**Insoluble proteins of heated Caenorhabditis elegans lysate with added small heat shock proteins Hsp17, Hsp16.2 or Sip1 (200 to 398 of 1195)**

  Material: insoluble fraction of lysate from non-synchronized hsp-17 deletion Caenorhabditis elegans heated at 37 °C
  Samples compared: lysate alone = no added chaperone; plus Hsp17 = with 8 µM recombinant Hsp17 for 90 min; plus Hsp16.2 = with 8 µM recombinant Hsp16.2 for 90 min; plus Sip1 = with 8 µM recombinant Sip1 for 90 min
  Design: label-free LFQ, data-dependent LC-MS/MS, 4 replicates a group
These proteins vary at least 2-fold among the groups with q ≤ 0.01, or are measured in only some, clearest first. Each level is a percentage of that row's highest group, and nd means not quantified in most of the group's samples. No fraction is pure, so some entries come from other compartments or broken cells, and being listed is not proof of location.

| gene name | protein name | lysate alone | plus Hsp17 | plus Hsp16.2 | plus Sip1 |
| --- | --- | --- | --- | --- | --- |
| hil-3 | Histone H1.3 | nd | 44 | 100 | 13 |
| mlp-1 | LIM zinc-binding domain-containing protein | 15 | 100 | 8 | 22 |
| hrpr-1 | Heterogeneous nuclear RibonucleoProtein (HnRNP) R homolog | 17 | 88 | 100 | 38 |
| CELE_F53F1.3 | Aldo_ket_red domain-containing protein | 13 | 85 | 45 | 100 |
| ogdh-1 | 2-oxoglutarate dehydrogenase, mitochondrial | 34 | 66 | 24 | 100 |
| glrx-10 | Glutaredoxin domain-containing protein | 100 | 44 | 90 | 7 |
| CELE_Y38C1AA.7 | DUF7087 domain-containing protein | 100 | 28 | 63 | 19 |
| luc-7L | LUC7-related splicing factor homolog | 52 | 58 | 100 | 22 |
| clk-1 | NADPH-dependent 3-demethoxyubiquinone 3-hydroxylase, mitochondrial | 29 | 74 | 16 | 100 |
| rpl-18 | Large ribosomal subunit protein eL18 | 25 | 53 | 100 | 21 |
| F37C4.5 | Protein F37C4.5 | 11 | 43 | 14 | 100 |
| C18A3.3 | Probable rRNA-processing protein EBP2 homolog | 14 | 58 | 100 | 7 |
| C53H9.2 | CP-type G domain-containing protein | 15 | 80 | 100 | 40 |
| sti-1 | Stress-induced-phosphoprotein 1 | 100 | 55 | 54 | 15 |
| CELE_Y65B4A.8 | CTP_transf_like domain-containing protein | 35 | 100 | 19 | 99 |
| atp-2 | ATP synthase subunit beta, mitochondrial | 47 | 64 | 23 | 100 |
| lact-3 | Beta-lactamase domain-containing protein | 17 | 38 | 25 | 100 |
| rpl-19 | Large ribosomal subunit protein eL19 | 30 | 78 | 100 | 21 |
| nap-1 | Nucleosome Assembly Protein | 32 | 100 | 24 | 58 |
| ggtb-1 | Probable geranylgeranyl transferase type-2 subunit beta | 21 | 64 | 12 | 100 |
| CELE_F13C5.2 | Bromo domain-containing protein | 23 | 79 | 100 | 26 |
| vps-32.1 | Related to yeast Vacuolar Protein Sorting factor | 100 | 20 | 41 | 6 |
| CELE_Y55F3BR.1 | ATP-dependent RNA helicase DDX1 | nd | 55 | 19 | 100 |
| CELE_Y54E10A.6 | B3_4 domain-containing protein | 16 | 100 | 36 | 97 |
| hpo-31 | CCA tRNA nucleotidyltransferase 1, mitochondrial | 18 | 96 | 28 | 100 |
| lmn-1 | Lamin-1 | 100 | 28 | 36 | 5 |
| rae-1 | mRNA export factor rae-1 | 11 | 47 | 5 | 100 |
| nsun-2 | tRNA (cytosine(34)-C(5))-methyltransferase | 22 | 100 | 98 | 86 |
| pyr-1 | Multifunctional protein pyr-1 | 43 | 51 | 25 | 100 |
| CELE_F21D5.6 | RNase_H2-Ydr279 domain-containing protein | 100 | 21 | 50 | 18 |
| did-2 | Doa4-Independent Degradation, homologous to yeast Did2 | 100 | 23 | 32 | 21 |
| rpl-5 | Large ribosomal subunit protein uL18 | 36 | 81 | 100 | 34 |
| nfs-1 | Cysteine desulfurase, mitochondrial | 35 | 82 | 22 | 100 |
| ctsa-1.2 | Serine carboxypeptidase ctsa-1.2 | 46 | 13 | 33 | 100 |
| CELE_ZK105.1 | DUF19 domain-containing protein | 38 | 57 | 100 | 22 |
| bre-1 | GDP-mannose 4,6 dehydratase 1 | 44 | 55 | 23 | 100 |
| CELE_Y38E10A.17 | DUF3945 domain-containing protein | 100 | 17 | 30 | nd |
| smg-2 | Regulator of nonsense transcripts 1 | nd | 97 | 15 | 100 |
| let-630 | Small ribosomal subunit protein mS39 | 27 | 94 | 100 | 43 |
| B0035.15 | Uncharacterized protein B0035.15 | 29 | 53 | 100 | 12 |
| rpl-29 | 60S ribosomal protein L29 | 22 | 92 | 100 | 40 |
| math-33 | Ubiquitin carboxyl-terminal hydrolase 7 | 84 | 55 | 26 | 100 |
| tps-2 | Alpha,alpha-trehalose-phosphate synthase [UDP-forming] 2 | 21 | 59 | 19 | 100 |
| acs-13 | AMP-binding domain-containing protein | 22 | 68 | 25 | 100 |
| ddi-1 | Protein DDI1 homolog 1 | 41 | 69 | 10 | 100 |
| prp-8 | Pre-mRNA-splicing factor 8 homolog | 23 | 87 | 100 | 62 |
| skpo-1 | Peroxidase skpo-1 | 18 | 11 | nd | 100 |
| prp-21 | Pre-RNA processing 21 | 35 | 100 | 18 | 93 |
| T19H12.2 | Acidic leucine-rich nuclear phosphoprotein 32-related protein 2 | 100 | 81 | 22 | 12 |
| snr-1 | Small nuclear ribonucleoprotein Sm D3 | 22 | 62 | 16 | 100 |
| bca-2 | Carbonic anhydrase | 19 | 100 | 27 | 89 |
| dnj-19 | DNaJ domain (Prokaryotic heat shock protein) | 12 | 100 | 14 | 50 |
| elpc-1 | Elongator complex protein 1 | 16 | 44 | 19 | 100 |
| nadk-2 | NAD kinase 2, mitochondrial | nd | 86 | 19 | 100 |
| tcc-1 | Transmembrane and Coiled-Coil protein | 100 | 46 | 100 | 30 |
| his-3 | Histone H2A | 31 | 50 | 100 | 18 |
| C35B1.5 | Thioredoxin domain-containing protein | 14 | 46 | 8 | 100 |
| C14F11.6 | dTDP-4-dehydrorhamnose 3,5-epimerase | 9 | 85 | 15 | 100 |
| rps-4 | Small ribosomal subunit protein eS4 | 30 | 69 | 100 | 30 |
| tag-335 | Mannose-1-phosphate guanylyltransferase catalytic subunit beta | 28 | 54 | 24 | 100 |
| unc-132 | AAA_28 domain-containing protein | 16 | 74 | 27 | 100 |
| CELE_M106.3 | 15-oxoprostaglandin 13-reductase | 31 | 27 | 16 | 100 |
| let-2 | Collagen alpha-2(IV) chain | 100 | 27 | 97 | 16 |
| aly-1 | FoP_duplication domain-containing protein | 24 | 98 | 100 | 35 |
| ppfr-2 | Protein Phosphatase Four Regulatory subunit | 72 | 79 | 17 | 100 |
| rsp-3 | Probable splicing factor, arginine/serine-rich 3 | 16 | 12 | 100 | 9 |
| clp-7 | Calpain catalytic domain-containing protein | 67 | 59 | 28 | 100 |
| htz-1 | Histone H2A.V | 60 | 49 | 100 | 28 |
| rla-2 | 60S acidic ribosomal protein P2 | 14 | 100 | 10 | 56 |
| lec-9 | Galectin | 13 | 81 | nd | 100 |
| gstk-2 | Glutathione s-transferase kappa 2 | 18 | 96 | 29 | 100 |
| mvk-1 | MeValonate Kinase | 53 | 78 | 23 | 100 |
| usp-39 | Ubiquitin Specific Protease | 23 | 61 | 15 | 100 |
| lbp-9 | Fatty acid-binding protein homolog 9 | 100 | 11 | nd | 9 |
| C01B10.3 | Endonuclease/exonuclease/phosphatase family protein | 46 | 100 | 15 | 14 |
| dig-1 | Mesocentin | 13 | 100 | 14 | 56 |
| F27D4.4 | Zinc finger CCCH domain-containing protein 15 homolog | 81 | 42 | 100 | 20 |
| dbr-1 | Lariat debranching enzyme | 16 | 51 | nd | 100 |
| unc-104 | Kinesin-like protein unc-104 | 57 | 80 | 19 | 100 |
| CELE_F30H5.3 | BPTI/Kunitz inhibitor domain-containing protein | 55 | 37 | 100 | 16 |
| rpl-12 | Large ribosomal subunit protein uL11 | 31 | 100 | 49 | 49 |
| hsp-25 | SHSP domain-containing protein | 25 | 100 | 11 | nd |
| deps-1 | P-granule-associated protein deps-1 | 41 | 63 | 20 | 100 |
| fib-1 | rRNA 2'-O-methyltransferase fibrillarin | 59 | 54 | 100 | 35 |
| C05D11.1 | Uncharacterized protein C05D11.1 | 13 | 57 | 16 | 100 |
| rps-3A | Small ribosomal subunit protein eS1 | 33 | 100 | 95 | 44 |
| ubc-7 | Probable ubiquitin-conjugating enzyme E2 7 | 100 | 53 | 65 | 17 |
| phy-2 | Prolyl 4-hydroxylase subunit alpha-2 | 40 | 60 | 18 | 100 |
| ifet-1 | Translational repressor ifet-1 | 20 | 100 | 19 | 22 |
| lpd-7 | Pescadillo homolog | 17 | 66 | 100 | 27 |
| pph-5 | Serine/threonine-protein phosphatase 5 | 70 | 96 | 21 | 100 |
| C35D10.6 | Aldo_ket_red domain-containing protein | nd | 16 | nd | 100 |
| cmtr-1 | Cap-specific mRNA (nucleoside-2'-O-)-methyltransferase 1 | 26 | 100 | 29 | 95 |
| vha-10 | Probable V-type proton ATPase subunit G | 96 | 58 | 100 | 36 |
| arrd-14 | Arrestin_C domain-containing protein | 33 | 76 | 15 | 100 |
| eak-7 | TLDc domain-containing protein | 8 | 56 | 15 | 100 |
| CELE_Y71H2AM.1 | Probable tRNA N6-adenosine threonylcarbamoyltransferase | 22 | 90 | 32 | 100 |
| let-413 | Protein Scribble homolog let-413 | 38 | 91 | 18 | 100 |
| ctc-2 | Cytochrome c oxidase subunit 2 | 96 | 27 | 100 | 26 |
| F36G3.2 | Uncharacterized protein F36G3.2 | 19 | 90 | 27 | 100 |
| rpl-6 | Large ribosomal subunit protein eL6 | 33 | 86 | 100 | 31 |
| usp-14 | Ubiquitin carboxyl-terminal hydrolase 14 | 54 | 60 | 26 | 100 |
| tba-2 | Tubulin alpha-2 chain | 37 | 73 | 32 | 100 |
| CELE_F53F4.11 | Ribosomal L1 domain-containing protein | 23 | 74 | 100 | 36 |
| mrps-5 | Small ribosomal subunit protein uS5m | 42 | 67 | 100 | 31 |
| mct-2 | MFS domain-containing protein | 100 | 22 | 89 | 49 |
| nog-1 | Nucleolar GTP-binding protein 1 | 38 | 65 | 100 | 35 |
| cpf-1 | WD_REPEATS_REGION domain-containing protein | 39 | 62 | 17 | 100 |
| wdr-4 | tRNA (guanine-N(7)-)-methyltransferase non-catalytic subunit | 59 | 87 | 18 | 100 |
| rha-1 | ATP-dependent RNA helicase A | 21 | 100 | 63 | 65 |
| tram-1 | Translocating chain-associated membrane protein | 100 | 19 | 86 | 37 |
| spr-5 | Lysine-specific histone demethylase 1 | 80 | 30 | 100 | 49 |
| spk-1 | Serine/threonine-protein kinase spk-1 | 35 | 53 | 100 | 20 |
| CELE_H06I04.3 | rRNA methyltransferase | nd | 100 | 89 | 21 |
| adss-1 | Adenylosuccinate synthetase | 13 | 82 | 17 | 100 |
| hmg-1.1 | HMG box domain-containing protein | 27 | 55 | 100 | 30 |
| cdr-6 | CaDmium Responsive | 20 | 69 | 68 | 100 |
| CELE_Y43F8C.7 | ER membrane protein complex subunit 10 | 100 | 29 | 71 | 35 |
| nnt-1 | Proton-translocating NAD(P)(+) transhydrogenase | 18 | 100 | 46 | 77 |
| ppw-1 | Piwi-like protein | 16 | 100 | 36 | 88 |
| CELE_K11H12.7 | Protein sleepless | 100 | 33 | 99 | 28 |
| cyc-2.1 | Cytochrome c 2.1 | 100 | 14 | 65 | 14 |
| CELE_F23C8.5 | Electron transfer flavoprotein subunit beta | 45 | 89 | 14 | 100 |
| rps-13 | Small ribosomal subunit protein uS15 | 30 | 68 | 100 | 25 |
| hpo-8 | Very-long-chain (3R)-3-hydroxyacyl-CoA dehydratase hpo-8 | 78 | 25 | 100 | 25 |
| cey-3 | CSD_1 domain-containing protein | 37 | 55 | 100 | 24 |
| gana-1 | Alpha-galactosidase | 38 | 42 | 17 | 100 |
| aly-3 | FoP_duplication domain-containing protein | 12 | 100 | 44 | 33 |
| lst-4 | Sorting nexin lst-4 | 10 | 19 | 100 | 22 |
| snr-4 | Probable small nuclear ribonucleoprotein Sm D2 | 23 | 100 | 51 | 72 |
| lin-13 | Zinc finger protein lin-13 | 16 | 100 | 26 | 31 |
| ddx-17 | RNA helicase | 25 | 42 | 100 | 34 |
| F44B9.5 | Lipid droplet-regulating VLDL assembly factor AUP1 homolog | 100 | 38 | 90 | 26 |
| cdc-37 | Probable Hsp90 co-chaperone cdc37 | 100 | 44 | 76 | 24 |
| rps-23 | Small ribosomal subunit protein uS12 | 24 | 49 | 100 | 22 |
| C17G10.1 | uS12 prolyl 3-hydroxylase | 21 | 100 | 80 | 30 |
| ZK632.4 | Probable mannose-6-phosphate isomerase | 18 | 95 | 17 | 100 |
| rps-3 | Small ribosomal subunit protein uS3 | 37 | 71 | 100 | 42 |
| prp-3 | Yeast PRP (Splicing factor) related | 54 | 61 | 100 | 18 |
| nova-1 | KH domain-containing protein | 100 | 50 | 36 | 31 |
| rpl-39 | Large ribosomal subunit protein eL39 | 6 | 23 | 100 | 14 |
| rsu-1 | Ras SUppressor homolog | 23 | 100 | 49 | 91 |
| bcmo-2 | Beta-Carotene 15,15-MonoOxygenase | 34 | 81 | 22 | 100 |
| imp-3 | IntraMembrane Protease (IMPAS) family | 100 | 25 | 91 | 27 |
| rps-7 | Small ribosomal subunit protein eS7 | 39 | 72 | 100 | 38 |
| alh-12 | Aldedh domain-containing protein | 25 | 53 | 16 | 100 |
| lpd-6 | Brix domain-containing protein | nd | 53 | 100 | 20 |
| tdo-2 | Tryptophan 2,3-dioxygenase | 31 | 19 | 35 | 100 |
| CELE_Y42H9AR.1 | GRASP55_65 domain-containing protein | 100 | 33 | 64 | 25 |
| ostb-1 | Dolichyl-diphosphooligosaccharide--protein glycosyltransferase 48 kDa subunit | 100 | 36 | 82 | 34 |
| CELE_H14E04.2 | Winged helix-turn-helix domain-containing protein | 40 | 56 | 20 | 100 |
| mrrf-1 | Ribosome-recycling factor, mitochondrial | 56 | 37 | 100 | 25 |
| snap-29 | Soluble NSF attachment protein 29 | 100 | 35 | 45 | 28 |
| prmt-9 | PRotein arginine MethylTransferase | 45 | 36 | 10 | 100 |
| gmpr-1 | GMP reductase | 51 | 100 | 63 | 24 |
| rsp-1 | Probable splicing factor, arginine/serine-rich 1 | 67 | 47 | 100 | 22 |
| dhs-13 | DeHydrogenases, Short chain | nd | 72 | 24 | 100 |
| CELE_D1086.1 | DUF19 domain-containing protein | 100 | 16 | nd | nd |
| rab-6.1 | Ras-related protein rab-6.1 | 25 | 76 | nd | 100 |
| CELE_W09C5.1 | Ribosome biogenesis protein NSA2 homolog | 26 | 80 | 100 | 16 |
| rpa-2 | RPA_C domain-containing protein | 30 | 64 | 17 | 100 |
| haf-2 | HAlF transporter (PGP related) | 98 | 25 | 100 | 35 |
| spt-5 | Transcription elongation factor SPT5 | 25 | 100 | 76 | 51 |
| clic-1 | Clathrin light chain | 90 | 25 | 100 | 24 |
| sart-3 | Spliceosome associated factor 3, U4/U6 recycling protein | 36 | 49 | 100 | 36 |
| hsp-3 | Heat shock 70 kDa protein C | 100 | 56 | 73 | 38 |
| gldc-1 | Glycine cleavage system P protein | 19 | 51 | 23 | 100 |
| sar-1 | Small COPII coat GTPase SAR1 | 26 | 83 | 36 | 100 |
| C08B6.8 | Probable oligoribonuclease | 21 | 71 | 52 | 100 |
| ddx-23 | RNA helicase | 44 | 100 | 86 | 22 |
| vps-2 | Related to yeast Vacuolar Protein Sorting factor | 83 | 40 | 100 | 22 |
| aly-2 | FoP_duplication domain-containing protein | 17 | 100 | 76 | 36 |
| T20B12.7 | Anamorsin homolog | 100 | 16 | 56 | 74 |
| dpt-1 | Dipeptidyl peptidase 3 | 66 | 58 | 35 | 100 |
| hrpu-2 | Heterogeneous nuclear RibonucleoProtein U | 24 | 92 | 100 | 47 |
| CELE_Y92H12BL.7 | Rho-GAP domain-containing protein | 100 | 29 | 80 | 32 |
| rbc-1 | WD_REPEATS_REGION domain-containing protein | 24 | 77 | 15 | 100 |
| glf-1 | Amino_oxidase domain-containing protein | 25 | 72 | 36 | 100 |
| uggt-1 | UDP-Glucose Glycoprotein glucosylTransferase | 37 | 100 | 16 | 100 |
| CELE_W01A11.1 | Epoxide hydrolase | 37 | 68 | 24 | 100 |
| CELE_ZK546.2 | Disease resistance R13L4/SHOC-2-like LRR domain-containing protein | 21 | 84 | 34 | 100 |
| cct-2 | T-complex protein 1 subunit beta | 95 | 75 | 40 | 100 |
| cht-3 | Chitinase-like protein C25A8.4 | 18 | 19 | 57 | 100 |
| ufm-1 | Ubiquitin-fold modifier 1 | 33 | 100 | 27 | 95 |
| CELE_Y16B4A.2 | Carboxypeptidase | 38 | 79 | 18 | 100 |
| snr-6 | Probable small nuclear ribonucleoprotein E | 26 | 100 | 11 | 77 |
| pfas-1 | Probable phosphoribosylformylglycinamidine synthase | 13 | 54 | 32 | 100 |
| marb-1 | Isochorismatase domain-containing protein | 27 | 100 | 14 | 95 |
| pbrm-1 | HMG box domain-containing protein | 21 | 100 | 72 | 52 |
| rps-14 | Small ribosomal subunit protein uS11 | 45 | 70 | 100 | 37 |
| CELE_H03A11.2 | NLPC_P60 domain-containing protein | 91 | 40 | 100 | 39 |
| CELE_R166.2 | Cleft lip and palate transmembrane protein 1 homolog | 100 | 32 | 91 | 37 |
| clec-61 | C-type LECtin | 20 | nd | nd | 100 |
| C18B2.5 | G domain-containing protein | 91 | 71 | 32 | 100 |
| his-74 | Histone H3.3-like type 2 | 87 | 35 | 100 | 13 |
| stt-3 | Dolichyl-diphosphooligosaccharide--protein glycosyltransferase subunit stt-3 | 94 | 24 | 100 | 25 |
| pcyt-1 | Putative choline-phosphate cytidylyltransferase | 62 | 76 | 21 | 100 |
| ard-1 | Alcohol/Ribitol Dehydrogenase family | 65 | 100 | 34 | 99 |
| fem-2 | Protein phosphatase fem-2 | 18 | 57 | 21 | 100 |